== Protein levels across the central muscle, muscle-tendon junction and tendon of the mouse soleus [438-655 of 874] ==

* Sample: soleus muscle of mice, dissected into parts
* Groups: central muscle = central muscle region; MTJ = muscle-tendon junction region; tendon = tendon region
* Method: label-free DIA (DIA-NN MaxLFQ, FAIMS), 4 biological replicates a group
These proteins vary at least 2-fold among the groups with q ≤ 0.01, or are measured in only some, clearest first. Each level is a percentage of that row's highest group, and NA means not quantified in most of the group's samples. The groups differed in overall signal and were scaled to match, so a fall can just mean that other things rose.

gene	protein id	description	central muscle	MTJ	tendon
Smarcc2	Q6PDG5	SWI/SNF complex subunit SMARCC2	32	35	100
Atp5po	Q9DB20	ATP synthase peripheral stalk subunit OSCP, mitochondrial	100	67	26
Pdhb	Q9D051	Pyruvate dehydrogenase E1 component subunit beta, mitochondrial	100	84	36
Atp5pd	Q9DCX2	ATP synthase peripheral stalk subunit d, mitochondrial	100	68	32
Crat	P47934	Carnitine O-acetyltransferase	100	82	34
Lias	Q99M04	Lipoyl synthase, mitochondrial	100	81	30
Lum	P51885	Lumican	30	33	100
Hnrnpul2	Q00PI9	Heterogeneous nuclear ribonucleoprotein U-like protein 2	36	48	100
Thrap3	Q569Z6	Thyroid hormone receptor-associated protein 3	26	66	100
Cand1	Q6ZQ38	Cullin-associated NEDD8-dissociated protein 1	39	71	100
Rad23a	P54726	UV excision repair protein RAD23 homolog A	96	100	31
Park7	Q99LX0	Parkinson disease protein 7 homolog	100	83	34
Naca	P70670	Nascent polypeptide-associated complex subunit alpha, muscle-specific form	93	100	28
Cbr3	Q8K354	Carbonyl reductase [NADPH] 3	29	45	100
Ndufb7	Q9CR61	NADH dehydrogenase [ubiquinone] 1 beta subcomplex subunit 7	100	98	40
Fkbp9	Q9Z247	Peptidyl-prolyl cis-trans isomerase FKBP9	29	32	100
Ndufa5	Q9CPP6	NADH dehydrogenase [ubiquinone] 1 alpha subcomplex subunit 5	97	100	30
Aldoa	P05064	Fructose-bisphosphate aldolase A	100	75	27
Stxbp1	O08599	Syntaxin-binding protein 1	33	33	100
Lrpap1	P55302	Alpha-2-macroglobulin receptor-associated protein	37	38	100
Ctbp1	O88712	C-terminal-binding protein 1	100	43	30
Acacb	E9Q4Z2	Acetyl-CoA carboxylase 2	100	92	36
Cfl2	P45591	Cofilin-2	73	100	22
Timm9	Q9WV98	Mitochondrial import inner membrane translocase subunit Tim9	91	100	37
Vars1	Q9Z1Q9	Valine--tRNA ligase	27	44	100
Tmod4	Q9JLH8	Tropomodulin-4	100	89	25
Rheb	Q921J2	GTP-binding protein Rheb	39	57	100
Tppp3	Q9CRB6	Tubulin polymerization-promoting protein family member 3	100	85	39
Cox4i1	P19783	Cytochrome c oxidase subunit 4 isoform 1, mitochondrial	100	88	34
Slc3a2	P10852	Amino acid transporter heavy chain SLC3A2	35	33	100
Ppm1b	P36993	Protein phosphatase 1B	100	81	35
Ablim2	Q8BL65	Actin-binding LIM protein 2	99	100	27
Itgb1	P09055	Integrin beta-1	31	44	100
Ugp2	Q91ZJ5	UTP--glucose-1-phosphate uridylyltransferase	100	100	31
Hspe1	Q64433	10 kDa heat shock protein, mitochondrial	100	75	41
U2surp	Q6NV83	U2 snRNP-associated SURP motif-containing protein	36	47	100
Nqo1	Q64669	NAD(P)H dehydrogenase [quinone] 1	87	100	34
Ndufb3	Q9CQZ6	NADH dehydrogenase [ubiquinone] 1 beta subcomplex subunit 3	100	83	27
Bzw2	Q2L4X1	eIF5-mimic protein 1	100	96	28
Eif4a3	Q91VC3	Eukaryotic initiation factor 4A-III	38	45	100
Ptma	P26350	Prothymosin alpha	65	21	100
Rab5a	Q9CQD1	Ras-related protein Rab-5A	37	46	100
Hacl1	Q9QXE0	2-hydroxyacyl-CoA lyase 1	26	32	100
Pdlim5	Q8CI51	PDZ and LIM domain protein 5	100	96	27
Serbp1	Q9CY58	SERPINE1 mRNA-binding protein 1	100	82	34
Magoh/Magohb	P61327	Protein mago nashi homolog	35	47	100
Hspa5	P20029	Endoplasmic reticulum chaperone BiP	42	52	100
Hbb-b1	P02088	Hemoglobin subunit beta-1	67	40	100
Hadhb	Q99JY0	Trifunctional enzyme subunit beta, mitochondrial	93	100	38
Bola1	Q9D8S9	BolA-like protein 1	100	59	29
Ech1	O35459	Delta(3,5)-Delta(2,4)-dienoyl-CoA isomerase, mitochondrial	100	91	39
Mrps22	Q9CXW2	Small ribosomal subunit protein mS22	100	96	38
Rtn1	Q8K0T0	Reticulon-1	29	48	100
Nrp1	P97333	Neuropilin-1	27	34	100
Cyb5b	Q9CQX2	Cytochrome b5 type B	100	31	96
Tmed10	Q9D1D4	Transmembrane emp24 domain-containing protein 10	38	54	100
Tpt1	P63028	Translationally-controlled tumor protein	100	80	28
Tmx3	Q8BXZ1	Protein disulfide-isomerase TMX3	34	49	100
Cmpk1	Q9DBP5	UMP-CMP kinase	100	74	36
Acsl6	Q91WC3	Long-chain-fatty-acid--CoA ligase 6	37	27	100
Myh1	Q5SX40	Myosin-1	100	41	29
Immt	Q8CAQ8	MICOS complex subunit Mic60	100	89	41
Fam136a	Q9CR98	Protein FAM136A	100	93	38
Uqcrc2	Q9DB77	Cytochrome b-c1 complex subunit 2, mitochondrial	100	98	38
Hagh	Q99KB8	Hydroxyacylglutathione hydrolase, mitochondrial	100	74	36
Gna11	P21278	Guanine nucleotide-binding protein subunit alpha-11	21	32	100
Fau	P62862	Ubiquitin-like FUBI-ribosomal protein eS30 fusion protein	100	41	34
Ndufs5	Q99LY9	NADH dehydrogenase [ubiquinone] iron-sulfur protein 5	100	77	22
Yars2	Q8BYL4	Tyrosine--tRNA ligase, mitochondrial	97	100	36
Pdlim3	O70209	PDZ and LIM domain protein 3	100	85	26
Pcnp	Q6P8I4	PEST proteolytic signal-containing nuclear protein	100	48	26
Myl6b	Q8CI43	Myosin light chain 6B	97	100	23
Fxr1	Q61584	RNA-binding protein FXR1	100	99	42
Cd2ap	Q9JLQ0	CD2-associated protein	37	47	100
Ptgr2	Q8VDQ1	Prostaglandin reductase 2	100	84	29
Ccdc25	Q78PG9	Coiled-coil domain-containing protein 25	100	92	35
Fkbp5	Q64378	Peptidyl-prolyl cis-trans isomerase FKBP5	36	51	100
Aimp1	P31230	Aminoacyl tRNA synthase complex-interacting multifunctional protein 1	100	83	39
Snx2	Q9CWK8	Sorting nexin-2	33	41	100
Cryz	P47199	Quinone oxidoreductase	100	88	39
Pgk1	P09411	Phosphoglycerate kinase 1	100	70	29
Prkab2	Q6PAM0	5'-AMP-activated protein kinase subunit beta-2	100	79	34
Ccar2	Q8VDP4	Cell cycle and apoptosis regulator protein 2	38	29	100
Dlst	Q9D2G2	Dihydrolipoyllysine-residue succinyltransferase component of 2-oxoglutarate dehydrogenase complex, mitochondrial	100	100	43
Ranbp1	P34022	Ran-specific GTPase-activating protein	100	72	29
Tnnt3	Q9QZ47	Troponin T, fast skeletal muscle	100	84	34
Coq6	Q8R1S0	Ubiquinone biosynthesis monooxygenase COQ6, mitochondrial	100	81	40
Cutc	Q9D8X1	Copper homeostasis protein cutC homolog	94	100	38
Rpl38	Q9JJI8	Large ribosomal subunit protein eL38	100	93	36
Wars1	P32921	Tryptophan--tRNA ligase, cytoplasmic	100	98	41
Ezr	P26040	Ezrin	26	35	100
Rab14	Q91V41	Ras-related protein Rab-14	33	32	100
Atp6v1b2	P62814	V-type proton ATPase subunit B, brain isoform	100	70	40
Ndufb8	Q9D6J5	NADH dehydrogenase [ubiquinone] 1 beta subcomplex subunit 8, mitochondrial	98	100	30
Stim1	P70302	Stromal interaction molecule 1	100	79	40
Nqo2	Q9JI75	Ribosyldihydronicotinamide dehydrogenase [quinone]	100	61	37
Q6PIU9	Q6PIU9	Uncharacterized protein FLJ45252 homolog	56	28	100
Nipsnap2	O55126	Protein NipSnap homolog 2	100	88	34
Acat1	Q8QZT1	Acetyl-CoA acetyltransferase, mitochondrial	100	84	43
Tst	P52196	Thiosulfate sulfurtransferase	35	34	100
Aldh3a2	P47740	Aldehyde dehydrogenase family 3 member A2	38	53	100
Apmap	Q9D7N9	Adipocyte plasma membrane-associated protein	43	48	100
Bdh1	Q80XN0	D-beta-hydroxybutyrate dehydrogenase, mitochondrial	100	83	22
Tagln	P37804	Transgelin	35	39	100
Tnks1bp1	P58871	182 kDa tankyrase-1-binding protein	37	40	100
Pabpc1	P29341	Polyadenylate-binding protein 1	42	49	100
St13	Q99L47	Hsc70-interacting protein	100	80	34
Ak1	Q9R0Y5	Adenylate kinase isoenzyme 1	100	62	36
Uchl1	Q9R0P9	Ubiquitin carboxyl-terminal hydrolase isozyme L1	94	100	36
Dnajc10	Q9DC23	DnaJ homolog subfamily C member 10	29	41	100
Vwa5a	Q99KC8	von Willebrand factor A domain-containing protein 5A	34	53	100
Casq2	O09161	Calsequestrin-2	100	99	33
Igkc	P01837	Immunoglobulin kappa constant	35	24	100
Psmb5	O55234	Proteasome subunit beta type-5	37	23	100
Tns2	Q8CGB6	Tensin-2	32	46	100
Hspa9	P38647	Stress-70 protein, mitochondrial	100	90	44
Tubb5	P99024	Tubulin beta-5 chain	41	72	100
Akr1b1	P45376	Aldo-keto reductase family 1 member B1	100	73	35
Rpl29	P47915	Large ribosomal subunit protein eL29	100	69	40
Rpl23	P62830	Large ribosomal subunit protein uL14	100	50	33
Skic8	Q9ERF3	Superkiller complex protein 8	39	33	100
Gtf2i	Q9ESZ8	General transcription factor II-I	53	29	100
Cmas	Q99KK2	N-acylneuraminate cytidylyltransferase	31	74	100
Myh8	P13542	Myosin-8	68	100	36
Gpd1l	Q3ULJ0	Glycerol-3-phosphate dehydrogenase 1-like protein	100	94	44
Kpna3	O35344	Importin subunit alpha-4	93	100	43
Pdhx	Q8BKZ9	Pyruvate dehydrogenase protein X component, mitochondrial	100	64	36
Tmod1	P49813	Tropomodulin-1	100	90	35
Impdh2	P24547	Inosine-5'-monophosphate dehydrogenase 2	100	75	40
Itih3	Q61704	Inter-alpha-trypsin inhibitor heavy chain H3	50	37	100
Map1a	Q9QYR6	Microtubule-associated protein 1A	37	78	100
Ssbp1	Q9CYR0	Single-stranded DNA-binding protein, mitochondrial	100	82	32
Ufm1	P61961	Ubiquitin-fold modifier 1	100	91	45
Ptpn11	P35235	Tyrosine-protein phosphatase non-receptor type 11	100	94	32
Acat2	Q8CAY6	Acetyl-CoA acetyltransferase, cytosolic	26	34	100
Hars1	Q61035	Histidine--tRNA ligase, cytoplasmic	100	82	38
Dnaja4	Q9JMC3	DnaJ homolog subfamily A member 4	100	89	35
Ndufa9	Q9DC69	NADH dehydrogenase [ubiquinone] 1 alpha subcomplex subunit 9, mitochondrial	94	100	30
Rpl13a	P19253	Large ribosomal subunit protein uL13	100	63	39
Raly	Q64012	RNA-binding protein Raly	40	45	100
Lnpk	Q7TQ95	Endoplasmic reticulum junction formation protein lunapark	100	72	38
Eci2	Q9WUR2	Enoyl-CoA delta isomerase 2	100	85	42
Gpd2	Q64521	Glycerol-3-phosphate dehydrogenase, mitochondrial	51	31	100
Rps20	P60867	Small ribosomal subunit protein uS10	100	82	43
Anxa7	Q07076	Annexin A7	39	60	100
RtcA	Q9D7H3	RNA 3'-terminal phosphate cyclase	89	100	40
Myh6	Q02566	Myosin-6	64	100	35
Nit2	Q9JHW2	Omega-amidase NIT2	100	91	42
Smc3	Q9CW03	Structural maintenance of chromosomes protein 3	38	59	100
Api5	O35841	Apoptosis inhibitor 5	39	69	100
Pfdn6	Q03958	Prefoldin subunit 6	100	65	27
Rab2a	P53994	Ras-related protein Rab-2A	30	26	100
Myo18a	Q9JMH9	Unconventional myosin-XVIIIa	78	100	35
Pafah1b1	P63005	Platelet-activating factor acetylhydrolase IB subunit beta	100	92	31
Ndufc2	Q9CQ54	NADH dehydrogenase [ubiquinone] 1 subunit C2	100	99	37
Ndufa12	Q7TMF3	NADH dehydrogenase [ubiquinone] 1 alpha subcomplex subunit 12	100	69	28
Zmpste24	Q80W54	CAAX prenyl protease 1 homolog	34	35	100
Cnp	P16330	2',3'-cyclic-nucleotide 3'-phosphodiesterase	44	26	100
Uqcrq	Q9CQ69	Cytochrome b-c1 complex subunit 8	100	81	34
Pfn2	Q9JJV2	Profilin-2	100	73	40
Erp44	Q9D1Q6	Endoplasmic reticulum resident protein 44	41	44	100
Ndrg1	Q62433	Protein NDRG1	47	35	100
Pdcd5	P56812	Programmed cell death protein 5	100	82	37
Tars1	Q9D0R2	Threonine--tRNA ligase 1, cytoplasmic	100	93	42
Canx	P35564	Calnexin	39	42	100
Rangap1	P46061	Ran GTPase-activating protein 1	37	54	100
Cap2	Q9CYT6	Adenylyl cyclase-associated protein 2	88	100	31
Gars1	Q9CZD3	Glycine--tRNA ligase	100	87	45
Dhodh	O35435	Dihydroorotate dehydrogenase (quinone), mitochondrial	100	92	41
Pin1	Q9QUR7	Peptidyl-prolyl cis-trans isomerase NIMA-interacting 1	100	90	31
Msi2	Q920Q6	RNA-binding protein Musashi homolog 2	100	72	28
Psmb2	Q9R1P3	Proteasome subunit beta type-2	32	25	100
Fh	P97807	Fumarate hydratase, mitochondrial	100	95	43
Apoh	Q01339	Beta-2-glycoprotein 1	37	35	100
Igbp1	Q61249	Immunoglobulin-binding protein 1	100	88	32
Hnrnpab	Q99020	Heterogeneous nuclear ribonucleoprotein A/B	49	44	100
Hibadh	Q99L13	3-hydroxyisobutyrate dehydrogenase, mitochondrial	100	89	44
Nrap	Q80XB4	Nebulin-related-anchoring protein	100	100	29
Pecam1	Q08481	Platelet endothelial cell adhesion molecule	45	32	100
Hadh	Q61425	Hydroxyacyl-coenzyme A dehydrogenase, mitochondrial	100	87	45
Atp5f1c	Q91VR2	ATP synthase F(1) complex subunit gamma, mitochondrial	96	100	39
B2m	P01887	Beta-2-microglobulin	41	45	100
Myom1	Q62234	Myomesin-1	100	97	35
Acaa2	Q8BWT1	3-ketoacyl-CoA thiolase, mitochondrial	100	74	38
Pacsin3	Q99JB8	Protein kinase C and casein kinase II substrate protein 3	99	100	42
Tmpo	Q61029	Lamina-associated polypeptide 2, isoforms beta/delta/epsilon/gamma	38	44	100
Impa1	O55023	Inositol monophosphatase 1	100	76	38
Tex2	Q6ZPJ0	Testis-expressed protein 2	37	48	100
Usp47	Q8BY87	Ubiquitin carboxyl-terminal hydrolase 47	86	100	39
Synm	Q70IV5	Synemin	100	71	41
Tpm2	P58774	Tropomyosin beta chain	100	75	37
Sec23ip	Q6NZC7	SEC23-interacting protein	42	46	100
Bola2	Q8BGS2	BolA-like protein 2	100	85	37
Trappc12	Q8K2L8	Trafficking protein particle complex subunit 12	39	38	100
Phkb	Q7TSH2	Phosphorylase b kinase regulatory subunit beta	100	79	42
Dpysl2	O08553	Dihydropyrimidinase-related protein 2	37	44	100
Limch1	Q3UH68	LIM and calponin homology domains-containing protein 1	94	100	42
Gys1	Q9Z1E4	Glycogen [starch] synthase, muscle	100	82	36
Ybx1	P62960	Y-box-binding protein 1	100	88	45
Idh1	O88844	Isocitrate dehydrogenase [NADP] cytoplasmic	45	42	100
Prpsap1	Q9D0M1	Phosphoribosyl pyrophosphate synthase-associated protein 1	28	55	100
Gnai2	P08752	Guanine nucleotide-binding protein G(i) subunit alpha-2	27	31	100
Filip1	Q9CS72	Filamin-A-interacting protein 1	100	66	41
Naalad2	Q9CZR2	N-acetylated-alpha-linked acidic dipeptidase 2	38	55	100
Oplah	Q8K010	5-oxoprolinase	100	73	37
Nt5c3a	Q9D020	Cytosolic 5'-nucleotidase 3A	98	100	31
Adss1	P28650	Adenylosuccinate synthetase isozyme 1	100	80	31
Plin3	Q9DBG5	Perilipin-3	85	100	43
Tsfm	Q9CZR8	Elongation factor Ts, mitochondrial	96	100	48
Lap3	Q9CPY7	Cytosol aminopeptidase	100	90	46
Eno3	P21550	Beta-enolase	100	47	30
Sri	Q6P069	Sorcin	37	40	100
Dap3	Q9ER88	Small ribosomal subunit protein mS29	100	95	44
Acad9	Q8JZN5	Complex I assembly factor ACAD9, mitochondrial	36	56	100
Mcts1	Q9DB27	Malignant T-cell-amplified sequence 1	67	100	37
Cirbp	P60824	Cold-inducible RNA-binding protein	100	97	39
Ywhaz	P63101	14-3-3 protein zeta/delta	37	51	100
Hmgn5	Q9JL35	High mobility group nucleosome-binding domain-containing protein 5	42	43	100